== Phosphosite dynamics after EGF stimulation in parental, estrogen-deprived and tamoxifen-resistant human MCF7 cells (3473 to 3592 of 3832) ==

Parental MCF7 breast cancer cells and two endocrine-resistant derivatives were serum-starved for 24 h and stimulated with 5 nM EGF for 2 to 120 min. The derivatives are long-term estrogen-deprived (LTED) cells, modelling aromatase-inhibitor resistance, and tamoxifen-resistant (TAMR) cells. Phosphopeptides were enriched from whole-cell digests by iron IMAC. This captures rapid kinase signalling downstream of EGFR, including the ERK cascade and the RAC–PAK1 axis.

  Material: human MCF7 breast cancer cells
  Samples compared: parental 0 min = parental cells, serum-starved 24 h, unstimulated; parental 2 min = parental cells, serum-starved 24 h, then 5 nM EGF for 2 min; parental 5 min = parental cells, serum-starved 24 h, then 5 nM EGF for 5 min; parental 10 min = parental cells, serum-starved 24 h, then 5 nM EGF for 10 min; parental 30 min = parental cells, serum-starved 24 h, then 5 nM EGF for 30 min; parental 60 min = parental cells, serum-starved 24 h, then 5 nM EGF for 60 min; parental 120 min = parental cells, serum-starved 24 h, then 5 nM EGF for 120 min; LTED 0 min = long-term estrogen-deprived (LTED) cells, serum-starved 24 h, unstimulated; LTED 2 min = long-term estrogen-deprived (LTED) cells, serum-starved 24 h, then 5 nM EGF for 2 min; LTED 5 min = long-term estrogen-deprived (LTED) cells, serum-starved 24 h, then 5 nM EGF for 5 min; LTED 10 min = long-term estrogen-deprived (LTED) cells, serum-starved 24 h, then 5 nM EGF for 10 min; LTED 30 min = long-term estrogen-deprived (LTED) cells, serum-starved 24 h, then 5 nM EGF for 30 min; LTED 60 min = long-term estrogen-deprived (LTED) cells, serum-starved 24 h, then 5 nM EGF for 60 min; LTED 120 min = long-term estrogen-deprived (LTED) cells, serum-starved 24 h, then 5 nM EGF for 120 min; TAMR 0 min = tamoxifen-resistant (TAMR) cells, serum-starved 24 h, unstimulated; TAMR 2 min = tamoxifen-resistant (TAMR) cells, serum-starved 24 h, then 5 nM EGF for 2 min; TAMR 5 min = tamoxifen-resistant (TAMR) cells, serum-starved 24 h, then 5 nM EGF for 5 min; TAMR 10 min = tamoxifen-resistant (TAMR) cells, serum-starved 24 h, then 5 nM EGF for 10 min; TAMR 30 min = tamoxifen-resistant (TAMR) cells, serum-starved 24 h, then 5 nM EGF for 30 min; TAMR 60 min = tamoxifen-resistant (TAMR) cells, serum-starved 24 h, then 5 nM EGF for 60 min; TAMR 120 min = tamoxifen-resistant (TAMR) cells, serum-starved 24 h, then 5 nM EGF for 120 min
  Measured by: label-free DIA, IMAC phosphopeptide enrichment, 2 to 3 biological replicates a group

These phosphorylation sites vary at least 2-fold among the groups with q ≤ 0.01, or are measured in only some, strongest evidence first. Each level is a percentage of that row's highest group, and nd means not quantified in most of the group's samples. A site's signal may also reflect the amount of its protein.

gene_name	residue	accession	protein	parental 0 min	parental 2 min	parental 5 min	parental 10 min	parental 30 min	parental 60 min	parental 120 min	LTED 0 min	LTED 2 min	LTED 5 min	LTED 10 min	LTED 30 min	LTED 60 min	LTED 120 min	TAMR 0 min	TAMR 2 min	TAMR 5 min	TAMR 10 min	TAMR 30 min	TAMR 60 min	TAMR 120 min
RPL27	S86	P61353	Large ribosomal subunit protein eL27	40	41	49	36	42	48	41	83	84	82	85	100	98	99	54	56	62	58	63	26	60
CIC	S1082	Q96RK0	Protein capicua homolog	31	47	97	94	60	40	29	46	74	93	75	81	71	66	34	64	100	91	89	78	70
MAP4K3	S467	Q8IVH8	Mitogen-activated protein kinase kinase kinase kinase 3	61	51	69	67	79	100	92	63	58	56	51	56	74	53	24	27	32	34	37	32	41
SMG6	T479	Q86US8	Telomerase-binding protein EST1A	83	100	93	72	81	79	72	63	60	49	45	40	37	52	92	89	54	59	62	62	71
TNIP1	S403	Q15025	TNFAIP3-interacting protein 1	83	84	73	75	76	77	67	nd	43	34	40	nd	41	41	100	81	83	85	84	86	83
SUMO2	S28	P61956	Small ubiquitin-related modifier 2	47	46	34	35	37	35	40	26	29	29	25	31	31	30	100	62	57	83	81	88	81
GOLGA3	S465	Q08378	Golgin subfamily A member 3	nd	nd	nd	nd	nd	nd	nd	nd	nd	nd	nd	100	nd	nd	nd	36	nd	nd	80	nd	nd
CHAMP1	S445	Q96JM3	Chromosome alignment-maintaining phosphoprotein 1	44	38	41	39	44	45	42	47	53	47	50	51	50	49	84	93	78	78	89	97	100
ANKRD34A	S291	Q69YU3	Ankyrin repeat domain-containing protein 34A	84	55	94	58	78	87	100	48	39	36	51	35	46	27	95	99	91	82	82	83	91
QARS1	S70	P47897	Glutamine--tRNA ligase	63	65	61	62	69	66	70	85	84	86	79	87	87	100	51	49	42	49	48	52	54
BRWD1	S2018	Q9NSI6	Bromodomain and WD repeat-containing protein 1	92	97	91	95	93	100	89	33	40	30	39	39	42	42	35	33	34	35	32	42	38
TOP2B	S1466	Q02880	DNA topoisomerase 2-beta	49	51	44	46	46	51	49	96	86	75	72	85	90	100	71	58	57	48	59	60	68
TOP2A	S1247	P11388	DNA topoisomerase 2-alpha	42	38	31	31	28	31	31	67	67	53	57	54	58	54	100	75	65	74	74	79	71
TRERF1	S621	Q96PN7	Transcriptional-regulating factor 1	32	33	34	34	37	43	33	69	88	92	90	68	100	88	47	42	67	28	42	53	64
RNF31	S466	Q96EP0	E3 ubiquitin-protein ligase RNF31	66	59	49	66	62	61	76	87	97	91	100	90	84	92	41	46	46	58	44	38	42
ATP7A	S270	Q04656	Copper-transporting ATPase 1	nd	nd	nd	nd	37	32	25	35	48	56	61	100	69	66	nd	35	nd	nd	58	51	48
TACC3	T228	Q9Y6A5	Transforming acidic coiled-coil-containing protein 3	nd	nd	nd	nd	nd	nd	nd	72	nd	80	100	64	97	42	nd	60	nd	63	31	33	nd
RAB18	S144	Q9NP72	Ras-related protein Rab-18	47	53	45	46	53	54	62	97	70	82	88	69	99	100	40	35	35	33	34	43	41
SRRM2	S2702	Q9UQ35	Serine/arginine repetitive matrix protein 2	70	57	61	56	62	75	72	56	56	51	48	55	58	58	95	95	100	90	85	76	90
LIMCH1	S169	Q9UPQ0	LIM and calponin homology domains-containing protein 1	nd	nd	nd	nd	nd	nd	nd	42	31	47	52	75	77	83	nd	33	43	55	79	100	43
TMEM131	S1155	Q92545	Transmembrane protein 131	75	74	78	71	83	94	100	58	73	60	54	72	57	52	28	43	55	46	49	37	47
SLAIN2	S48	Q9P270	SLAIN motif-containing protein 2	70	83	86	78	66	100	90	77	77	79	50	65	58	58	41	39	41	37	38	37	42
DESI1	S25	Q6ICB0	Desumoylating isopeptidase 1	39	42	33	31	36	45	57	79	77	70	83	66	87	100	nd	nd	nd	nd	nd	nd	nd
TSC2	S1799	P49815	Tuberin	90	86	71	72	95	90	99	50	nd	37	37	42	nd	54	100	59	65	77	76	84	87
MRPL17	S140	Q9NRX2	Large ribosomal subunit protein bL17m	81	88	83	82	96	83	85	87	71	69	82	54	84	100	nd	nd	29	30	42	nd	36
FBRSL1	S728	Q9HCM7	Fibrosin-1-like protein	nd	nd	45	33	nd	nd	nd	30	31	85	100	58	nd	nd	nd	nd	63	47	nd	nd	nd
CFL2	S3	Q9Y281	Cofilin-2	100	97	77	74	83	77	85	45	49	41	35	37	44	49	79	63	57	58	52	63	63
SCRIB	S1508	Q14160	Protein scribble homolog	51	36	26	37	30	38	41	68	68	63	53	73	71	52	100	85	62	62	68	69	56
SLC7A2	S464	P52569	Cationic amino acid transporter 2	88	75	79	72	68	100	98	36	nd	27	42	38	41	32	nd	nd	nd	nd	nd	nd	nd
FAM83B	S514	Q5T0W9	Protein FAM83B	95	78	97	91	94	89	100	78	67	73	76	74	90	81	43	47	39	49	47	52	44
ZHX3	S680	Q9H4I2	Zinc fingers and homeoboxes protein 3	45	38	nd	nd	nd	58	49	33	nd	34	39	36	39	39	100	68	53	95	75	88	98
FCHO2	S403	Q0JRZ9	F-BAR domain only protein 2	93	97	87	87	100	92	90	47	43	41	43	45	46	55	61	47	38	51	53	50	55
SRRM2	S1463	Q9UQ35	Serine/arginine repetitive matrix protein 2	100	98	99	92	91	83	89	65	62	63	54	52	57	49	65	60	62	57	48	50	57
ABLIM1	S669	O14639	Actin-binding LIM protein 1	73	100	99	62	92	57	61	36	nd	46	40	33	30	33	67	nd	68	68	57	54	nd
RPRD2	T723	Q5VT52	Regulation of nuclear pre-mRNA domain-containing protein 2	100	99	90	77	79	88	98	62	60	54	50	42	42	48	66	51	64	55	49	41	55
ILRUN	S215	Q9H6K1	Protein ILRUN	83	84	76	74	80	84	91	60	51	50	49	48	53	60	100	54	42	75	65	71	79
APC	S908	P25054	Adenomatous polyposis coli protein	66	71	63	63	74	76	100	30	nd	nd	36	35	nd	nd	25	nd	nd	nd	nd	45	58
STRIP1	S59	Q5VSL9	Striatin-interacting protein 1	58	49	67	80	96	83	84	61	60	77	81	100	97	81	44	68	85	83	100	99	84
WDR44	S344	Q5JSH3	WD repeat-containing protein 44	54	42	35	49	53	56	59	65	75	99	96	97	96	100	59	36	52	46	49	68	57
PHF14	S302	O94880	PHD finger protein 14	46	27	37	30	32	43	42	71	100	88	84	75	84	93	50	30	39	41	42	43	41
NCL	S608	P19338	Nucleolin	59	nd	58	35	46	55	69	100	98	89	85	65	84	83	59	55	57	48	44	30	46
RABGAP1	S42	Q9Y3P9	Rab GTPase-activating protein 1	31	25	nd	nd	32	nd	nd	31	nd	nd	nd	nd	nd	nd	79	100	71	96	86	81	87
TSEN54	S230	Q7Z6J9	tRNA-splicing endonuclease subunit Sen54	nd	nd	77	64	68	nd	nd	nd	nd	27	nd	nd	31	nd	nd	98	100	99	92	89	91
PDE8A	S386	O60658	High affinity cAMP-specific and IBMX-insensitive 3',5'-cyclic phosphodiesterase 8A	nd	nd	nd	nd	nd	nd	nd	81	100	94	92	81	95	64	52	50	79	59	50	49	41
USP24	S1612	Q9UPU5	Ubiquitin carboxyl-terminal hydrolase 24	64	50	45	50	55	51	50	93	100	90	83	85	88	94	95	92	71	77	78	87	80
TOMM70	S91	O94826	Mitochondrial import receptor subunit TOM70	93	96	90	87	89	83	92	90	90	100	75	98	76	83	62	51	55	50	51	52	68
TCEAL1	S28	Q15170	Transcription elongation factor A protein-like 1	57	42	43	45	50	48	58	88	82	100	73	85	78	95	63	63	56	56	55	47	60
VPS50	S559	Q96JG6	Syndetin	45	62	52	52	51	43	49	87	100	97	75	94	75	86	47	41	34	35	41	38	39
ATXN2L	S449	Q8WWM7	Ataxin-2-like protein	57	61	73	91	88	76	70	52	60	70	85	81	78	66	44	41	62	100	92	84	63
BRPF3	S900	Q9ULD4	Bromodomain and PHD finger-containing protein 3	nd	nd	nd	nd	nd	nd	nd	nd	nd	nd	nd	nd	nd	nd	57	77	100	63	26	nd	nd
ATXN2L	S594	Q8WWM7	Ataxin-2-like protein	100	96	88	85	77	90	79	65	63	64	60	66	74	65	28	28	36	30	41	37	40
CLIP1	S510	P30622	CAP-Gly domain-containing linker protein 1	50	53	58	54	54	52	47	89	89	98	100	90	93	91	61	47	60	55	55	59	53
AP1AR	T228	Q63HQ0	AP-1 complex-associated regulatory protein	56	81	80	76	57	62	57	39	59	79	69	60	49	54	74	95	100	99	87	79	72
EIF4ENIF1	S5	Q9NRA8	Eukaryotic translation initiation factor 4E transporter	52	35	37	46	53	51	52	72	67	83	79	92	100	94	60	28	72	66	84	88	66
IRF2BP2	S175	Q7Z5L9	Interferon regulatory factor 2-binding protein 2	70	71	68	72	66	70	64	86	100	82	92	69	79	97	42	28	45	41	38	34	43
ZNF592	S573	Q92610	Zinc finger protein 592	98	100	79	89	81	98	89	32	nd	29	31	30	30	33	91	75	69	79	79	74	71
FASN	S2236	P49327	Fatty acid synthase	51	49	48	46	50	51	48	97	86	87	90	94	96	100	72	66	55	57	60	72	63
PDYN	S101	P01213	Proenkephalin-B	59	35	36	45	41	49	57	100	67	67	49	60	71	60	62	55	40	29	32	33	27
ACO2	S559	Q99798	Aconitate hydratase, mitochondrial	40	46	26	29	29	41	41	58	46	44	45	58	55	55	81	93	100	95	81	97	80
PABPC1	S315	P11940	Polyadenylate-binding protein 1	51	44	39	43	39	39	41	60	60	51	54	50	55	69	81	100	78	75	73	74	63
PRPF38B	S529	Q5VTL8	Pre-mRNA-splicing factor 38B	89	86	76	74	68	92	77	47	37	44	36	31	32	40	100	54	52	68	52	70	77
SPAG9	S493	O60271	C-Jun-amino-terminal kinase-interacting protein 4	36	47	37	44	42	39	37	33	32	29	31	33	26	32	100	80	60	71	61	73	59
PIKFYVE	S1544	Q9Y2I7	1-phosphatidylinositol 3-phosphate 5-kinase	nd	33	26	28	41	39	49	nd	42	53	52	82	78	100	nd	nd	nd	nd	nd	nd	nd
ARHGEF6	S640	Q15052	Rho guanine nucleotide exchange factor 6	56	61	42	61	50	27	42	30	28	32	49	38	33	31	51	89	90	80	100	80	58
PHF14	S84	O94880	PHD finger protein 14	42	nd	nd	nd	nd	nd	33	52	70	nd	64	nd	48	nd	100	78	65	91	84	94	84
SP100	S157	P23497	Nuclear autoantigen Sp-100	65	100	83	80	92	95	82	nd	nd	nd	nd	nd	nd	nd	nd	nd	nd	nd	nd	28	nd
PRRC2B	S556	Q5JSZ5	Protein PRRC2B	78	80	88	100	89	98	88	57	52	58	67	91	95	83	30	28	77	69	86	56	40
SAMD11	S469	Q96NU1	Sterile alpha motif domain-containing protein 11	84	96	90	60	73	66	100	nd	nd	nd	nd	nd	nd	nd	nd	25	nd	nd	nd	nd	nd
SMARCC2	S813	Q8TAQ2	SWI/SNF complex subunit SMARCC2	64	69	57	58	64	62	56	45	42	40	50	47	44	49	100	78	78	81	87	100	87
FASN	S63	P49327	Fatty acid synthase	46	46	38	39	42	42	42	87	99	84	88	91	90	100	54	42	39	37	37	43	40
DNMT1	S312	P26358	DNA (cytosine-5)-methyltransferase 1	61	58	49	49	55	53	59	55	54	49	52	43	49	49	100	84	66	76	84	90	82
DOT1L	S297	Q8TEK3	Histone-lysine N-methyltransferase, H3 lysine-79 specific	100	78	68	64	68	68	62	49	nd	41	36	37	49	48	95	93	73	73	74	81	73
SLC35C2	S335	Q9NQQ7	Solute carrier family 35 member C2	50	57	64	53	46	47	59	37	42	42	32	32	33	38	76	83	100	78	64	66	67
PARD3	S852	Q8TEW0	Partitioning defective 3 homolog	100	88	70	86	98	95	99	54	57	49	56	50	68	58	72	59	48	70	68	70	68
ANKIB1	S737	Q9P2G1	Ankyrin repeat and IBR domain-containing protein 1	78	77	64	67	65	74	73	99	90	80	88	85	89	100	33	27	28	42	46	39	49
PHF2	S853	O75151	Lysine-specific demethylase PHF2	51	34	38	55	53	28	42	61	46	58	83	69	77	51	45	68	98	90	100	81	51
CDC23	S588	Q9UJX2	Cell division cycle protein 23 homolog	100	92	79	73	74	74	75	45	45	40	38	38	42	51	50	38	26	40	36	38	37
PRRC2B	S288	Q5JSZ5	Protein PRRC2B	91	82	98	86	100	99	84	nd	nd	48	nd	nd	76	nd	nd	nd	nd	nd	43	29	nd
CYB561	S236	P49447	Transmembrane ascorbate-dependent reductase CYB561	68	48	55	54	54	59	73	34	46	39	26	47	49	28	43	100	97	85	92	87	72
MYO9B	S1354	Q13459	Unconventional myosin-IXb	52	54	48	42	50	52	58	59	77	100	64	66	57	66	57	65	66	58	49	52	51
HTATSF1	S702	O43719	17S U2 SnRNP complex component HTATSF1	52	49	53	49	55	55	55	81	75	81	77	85	81	100	94	100	86	85	90	92	92
SEC16A	S2022	O15027	Protein transport protein Sec16A	65	59	82	67	50	61	55	41	42	67	69	48	46	35	73	50	77	100	82	68	81
PAK4	S181	O96013	Serine/threonine-protein kinase PAK 4	31	34	38	34	31	29	26	70	89	95	100	76	82	75	62	55	87	81	68	65	68
DDX51	S83	Q8N8A6	ATP-dependent RNA helicase DDX51	90	87	83	77	72	72	82	50	49	43	45	44	45	42	100	80	89	88	83	94	92
HIVEP1	S1884	P15822	Zinc finger protein 40	89	95	86	80	82	86	100	77	67	67	70	nd	61	nd	60	31	34	46	47	55	nd
CLIP1	S348	P30622	CAP-Gly domain-containing linker protein 1	67	43	37	48	47	53	65	45	40	38	37	31	30	42	100	62	48	89	81	76	90
DOCK5	S1756	Q9H7D0	Dedicator of cytokinesis protein 5	nd	26	84	nd	nd	nd	nd	nd	nd	nd	nd	100	nd	nd	nd	nd	nd	nd	nd	42	nd
NAP1L1	S143	P55209	Nucleosome assembly protein 1-like 1	82	69	80	66	69	77	67	45	nd	44	45	48	53	51	100	85	77	81	88	82	85
TOPORS	S98	Q9NS56	E3 ubiquitin-protein ligase Topors	91	100	86	81	54	90	80	38	nd	34	31	35	36	34	nd	nd	48	32	35	34	41
CEP170B	S492	Q9Y4F5	Centrosomal protein of 170 kDa protein B	33	42	36	38	38	37	38	92	100	95	88	99	87	99	65	67	52	55	54	69	56
PCM1	S1283	Q15154	Pericentriolar material 1 protein	nd	nd	nd	nd	nd	nd	nd	nd	nd	32	40	nd	nd	nd	nd	88	78	100	42	nd	nd
TRIP10	S477	Q15642	Cdc42-interacting protein 4	56	43	nd	35	49	nd	39	40	47	45	41	38	34	41	nd	81	68	92	90	100	nd
SCAF1	S965	Q9H7N4	Splicing factor, arginine/serine-rich 19	66	50	55	56	62	57	60	61	53	52	49	53	51	53	93	93	73	91	87	100	96
TRPS1	S90	Q9UHF7	Zinc finger transcription factor Trps1	88	82	77	81	79	96	100	84	nd	81	93	77	84	88	nd	37	43	nd	35	35	44
SIK2	T484	Q9H0K1	Serine/threonine-protein kinase SIK2	79	77	77	71	80	100	100	77	77	67	83	69	88	94	32	32	34	35	30	39	33
TLE3	T328	Q04726	Transducin-like enhancer protein 3	42	43	30	nd	nd	49	nd	100	83	75	64	70	59	88	nd	nd	36	nd	nd	nd	nd
CASP8AP2	T1340	Q9UKL3	CASP8-associated protein 2	100	78	68	69	65	69	78	62	51	59	46	55	48	53	nd	34	nd	nd	nd	nd	nd
MARK2	S631	Q7KZI7	Serine/threonine-protein kinase MARK2	57	76	57	47	62	64	nd	41	41	nd	35	nd	nd	45	100	99	80	57	nd	76	71
LAD1	S177	O00515	Ladinin-1	93	99	93	93	100	100	71	50	49	48	50	50	56	58	62	31	33	59	60	66	61
RIF1	S1157	Q5UIP0	Telomere-associated protein RIF1	40	45	45	40	41	38	52	47	61	61	65	55	56	53	68	67	77	100	85	67	58
CDC42BPB	S1690	Q9Y5S2	Serine/threonine-protein kinase MRCK beta	97	96	91	88	89	85	100	51	48	49	44	32	37	39	47	49	36	46	40	29	32
IQGAP1	S1097	P46940	Ras GTPase-activating-like protein IQGAP1	43	nd	53	36	42	37	43	87	91	93	82	100	99	74	84	95	80	88	68	66	91
IQSEC1	S512	Q6DN90	IQ motif and SEC7 domain-containing protein 1	38	36	38	38	43	44	44	84	77	81	88	83	91	100	85	82	85	77	89	90	92
SET	S161	Q01105	Protein SET	47	50	48	42	47	42	46	46	52	41	44	46	43	51	94	77	65	87	72	100	78
REXO1	S610	Q8N1G1	RNA exonuclease 1 homolog	73	73	71	66	77	71	69	51	57	53	50	57	55	64	90	90	83	89	92	100	94
NUCKS1	S113	Q9H1E3	Nuclear ubiquitous casein and cyclin-dependent kinase substrate 1	56	39	37	41	46	44	43	46	40	40	38	43	47	45	88	100	73	92	58	90	70
MTOR	S1261	P42345	Serine/threonine-protein kinase mTOR	nd	nd	nd	nd	nd	nd	nd	nd	nd	nd	nd	nd	nd	nd	78	59	92	100	48	56	38
IFT43	S78	Q96FT9	Intraflagellar transport protein 43 homolog	100	74	90	93	70	78	89	71	62	81	73	68	62	46	37	58	70	57	42	34	33
MCM4	T110	P33991	DNA replication licensing factor MCM4	42	36	43	29	47	57	67	85	97	69	67	68	95	100	48	53	43	41	32	28	34
ARHGEF19	S350	Q8IW93	Rho guanine nucleotide exchange factor 19	nd	nd	nd	nd	nd	31	nd	64	nd	100	79	55	71	nd	nd	50	80	nd	nd	nd	38
RLF	S632	Q13129	Zinc finger protein Rlf	46	38	45	42	46	44	47	35	41	40	54	50	50	46	81	76	100	87	89	88	84
SYAP1	T248	Q96A49	Synapse-associated protein 1	100	75	79	67	73	85	82	40	38	40	31	34	39	37	46	42	40	43	43	43	51
FAM83G	S4	A6ND36	Protein FAM83G	44	52	54	40	50	50	46	91	80	75	100	96	99	88	69	75	76	99	80	83	90
COPG1	S12	Q9Y678	Coatomer subunit gamma-1	40	nd	36	43	41	44	48	88	100	84	83	87	84	95	60	57	nd	41	48	nd	59
VDAC2	S115	P45880	Non-selective voltage-gated ion channel VDAC2	83	96	88	79	80	83	60	43	42	39	41	31	41	39	60	92	99	97	99	100	88
MARCKSL1	S104	P49006	MARCKS-related protein	69	39	33	53	44	52	61	100	64	69	54	64	75	60	65	60	40	34	37	37	32
PARD6B	S11	Q9BYG5	Partitioning defective 6 homolog beta	84	85	62	92	83	79	100	66	73	73	74	75	70	80	52	41	37	44	49	57	43
TNKS1BP1	S1545	Q9C0C2	182 kDa tankyrase-1-binding protein	70	72	58	69	66	88	100	47	42	44	32	46	41	52	91	92	89	99	80	73	73
STARD13	S133	Q9Y3M8	StAR-related lipid transfer protein 13	89	83	81	82	100	99	94	42	36	43	38	41	41	41	69	53	63	63	63	70	68
FTSJ1	S328	Q9UET6	tRNA (cytidine(32)/guanosine(34)-2'-O)-methyltransferase	78	84	82	79	99	97	100	62	56	59	55	79	86	60	nd	55	nd	32	36	nd	nd